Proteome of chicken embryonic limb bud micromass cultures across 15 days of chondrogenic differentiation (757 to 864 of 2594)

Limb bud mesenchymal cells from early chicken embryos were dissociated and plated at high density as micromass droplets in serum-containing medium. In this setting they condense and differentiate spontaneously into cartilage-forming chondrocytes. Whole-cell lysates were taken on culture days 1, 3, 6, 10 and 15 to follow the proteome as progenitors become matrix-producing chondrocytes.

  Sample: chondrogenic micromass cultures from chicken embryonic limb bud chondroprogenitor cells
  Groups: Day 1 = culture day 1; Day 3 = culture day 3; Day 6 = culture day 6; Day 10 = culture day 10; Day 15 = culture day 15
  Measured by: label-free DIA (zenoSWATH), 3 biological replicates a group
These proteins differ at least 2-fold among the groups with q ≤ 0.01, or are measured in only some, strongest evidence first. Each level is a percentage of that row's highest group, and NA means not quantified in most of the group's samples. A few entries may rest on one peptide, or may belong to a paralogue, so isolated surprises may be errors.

Gene	Name	Day 1	Day 3	Day 6	Day 10	Day 15
UTP14A	Uncharacterized protein	100	37	14	27	38
STAT6	SH2 domain-containing protein	NA	22	43	83	100
LMCD1	Uncharacterized protein	100	32	24	40	29
NAA40	N-alpha-acetyltransferase 40	100	93	61	41	31
A0A3Q3ACI1	Uncharacterized protein	20	47	55	70	100
AKR1B1	Aldo_ket_red domain-containing protein	37	76	90	89	100
RCN2	Uncharacterized protein	100	48	9	16	50
FKBP12	Peptidylprolyl isomerase	38	86	94	84	100
NFYA	Nuclear transcription factor Y subunit	100	50	20	39	31
HMGCS1	3-hydroxy-3-methylglutaryl coenzyme A synthase	96	100	42	53	27
RCJMB04_24e8	NADH dehydrogenase [ubiquinone] 1 alpha subcomplex subunit 10, mitochondrial	100	55	56	43	29
MBNL1	Muscleblind-like 1 isoform 2	33	47	72	87	100
ACAT1	Uncharacterized protein	100	27	33	44	32
PPIB	Peptidyl-prolyl cis-trans isomerase	33	54	84	99	100
ARSK	Arylsulfatase K	21	55	100	74	78
PURA	Uncharacterized protein	32	42	48	74	100
LOC107051263	Uncharacterized protein	100	50	21	NA	NA
RFC4	AAA domain-containing protein	100	77	35	39	35
FADS2	Delta-6 fatty acid desaturase	100	83	39	30	NA
E1BWB1	BAF chromatin remodeling complex subunit BCL7A	100	92	60	35	33
ENDOG	Uncharacterized protein	62	88	100	52	23
A0A3Q2U7J0	Protein FAM136A	100	49	41	35	28
TUBAL3	Tubulin alpha chain	100	71	91	54	20
ZFHX4	Zinc finger homeobox protein 4	100	87	45	21	NA
NELFE	Negative elongation factor E	100	16	30	9	NA
WNT5A	Protein Wnt	100	40	14	NA	NA
INF2	Uncharacterized protein	30	35	41	65	100
CHMP2A	Charged multivesicular body protein 2a	29	52	38	80	100
BAIAP2L1	Uncharacterized protein	21	37	47	100	99
THRAP3	Uncharacterized protein	100	47	29	34	45
MAP1S	Uncharacterized protein	100	66	47	47	33
SEC61A1	Plug_translocon domain-containing protein	39	71	100	99	87
FAM185A	DUF4097 domain-containing protein	29	39	55	69	100
COPB2	Coatomer subunit beta'	40	70	97	100	90
Q6QAZ9	Annexin	15	NA	NA	29	100
SH3PXD2B	Uncharacterized protein	35	34	100	91	84
KDM4A	[Histone H3]-trimethyl-L-lysine(9) demethylase	67	100	66	31	25
NPEPL1	CYTOSOL_AP domain-containing protein	39	80	92	84	100
ATP6V1D	V-type proton ATPase subunit D	50	58	24	68	100
RCJMB04_28i23	Stromal cell derived factor 2 like 1	29	43	62	100	78
RFLNB	Uncharacterized protein	18	100	79	40	NA
CARS	Cysteinyl-tRNA synthetase	37	62	81	82	100
F1P0P3	Stomatin like 2	100	41	26	47	52
LOC100857637	TLE family member 1, transcriptional corepressor	94	100	81	37	28
MCMBP	Mini-chromosome maintenance complex-binding protein	100	58	40	39	28
CYP27C1	Uncharacterized protein	88	100	43	26	NA
MYH7	Uncharacterized protein	NA	80	68	100	21
A0A3Q2UHT5	S-AdoMet_synt_C domain-containing protein	100	55	50	28	25
GAS6	Uncharacterized protein	34	NA	23	77	100
SVIL	HP domain-containing protein	33	73	100	68	60
TMEM263	Transmembrane protein 263	33	51	100	80	51
RCJMB04_2g2	RRP1B protein	100	59	31	40	45
MANF	Uncharacterized protein	36	50	73	100	77
ANXA4	Annexin	38	91	99	83	100
PDHX	Dihydrolipoamide acetyltransferase component of pyruvate dehydrogenase complex	100	26	42	39	43
WTAP	Female-lethal(2)D homolog	100	NA	NA	15	26
PLA2G4A	Phospholipase A2	30	36	58	65	100
CALD1	Caldesmon	42	38	33	62	100
RCJMB04_25f13	LisH domain-containing protein	100	35	38	29	37
QDPR	Uncharacterized protein	34	67	87	65	100
HOMER2	WH1 domain-containing protein	100	90	26	NA	29
RRAS	Uncharacterized protein	35	50	66	79	100
AACS	Acetoacetyl-CoA synthetase	38	100	84	99	84
IDH1	Isocitrate dehydrogenase	40	64	74	94	100
LOC107054982	SP-RING-type domain-containing protein	70	100	84	34	26
SRSF5	Uncharacterized protein	100	68	42	29	23
ESYT2	Uncharacterized protein	38	52	68	72	100
ARPC2	Arp2/3 complex 34 kDa subunit	37	58	75	79	100
NCAPH	Condensin complex subunit 2	100	50	36	19	NA
PLBD2	Phospholipase B-like	28	39	100	85	99
TNNI2	Troponin I, fast skeletal muscle	45	100	27	77	NA
A0A1D5NUA6	RNA binding motif protein 34	100	50	33	25	21
AGO3	Protein argonaute-3	31	45	59	84	100
C1H22orf23	Uncharacterized protein	34	61	72	83	100
C26H6ORF125	Mitochondrial nucleoid factor 1	100	35	30	47	45
NLRX1	NACHT domain-containing protein	25	57	74	85	100
PNN	Pinin	100	75	36	73	82
OSTF1	Osteoclast-stimulating factor 1	35	59	75	83	100
NMNAT1	Nicotinamide-nucleotide adenylyltransferase	27	34	55	69	100
BTF3	Transcription factor BTF3	100	67	42	35	33
SCAF8	Uncharacterized protein	100	76	52	54	33
EML4	Uncharacterized protein	38	69	100	49	43
RAB22A	Uncharacterized protein	29	45	84	94	100
RANBP6	TOG domain-containing protein	100	45	38	32	43
PSIP1	Lens epithelium-derived growth factor	100	66	40	34	28
STIM1	SAM domain-containing protein	50	29	32	74	100
brg1	BRG1 protein	100	42	22	19	NA
PRPF3	Pre-mRNA-splicing factor 3	100	62	33	51	50
LOC107050229	Glucosylceramidase	37	55	98	96	100
HSPA8	Heat shock cognate 71 kDa protein	NA	31	9	42	100
TPD52L2	Uncharacterized protein	61	37	61	88	100
LOC430766	Transitional endoplasmic reticulum ATPase	63	88	39	80	100
SCRN3	Uncharacterized protein	29	56	68	100	82
IKBIP	Uncharacterized protein	40	21	22	100	71
OSBPL8	Oxysterol-binding protein	65	100	57	36	27
SMC1A	Uncharacterized protein	100	26	10	NA	13
CLTB	Clathrin light chain	76	19	22	56	100
SULT1E1	Sulfotransferase	25	74	84	100	83
CARHSP1	CSD domain-containing protein	33	49	87	88	100
BCL10	CARD domain-containing protein	82	55	17	80	100
LOC107049269	Glycine N-acyltransferase-like protein	30	85	100	84	79
ARHGAP35	Uncharacterized protein	100	94	78	51	32
PEAK1	Protein kinase domain-containing protein	16	32	50	83	100
NDUFA13	Complex I-B16.6	100	38	35	37	29
PHF6	Uncharacterized protein	100	95	51	36	38
ACSS1A	Acetyl-coenzyme A synthetase	34	55	85	100	93
STK24	Protein kinase domain-containing protein	35	34	34	100	70
ATP5A1Z	ATP synthase subunit alpha	100	28	36	40	37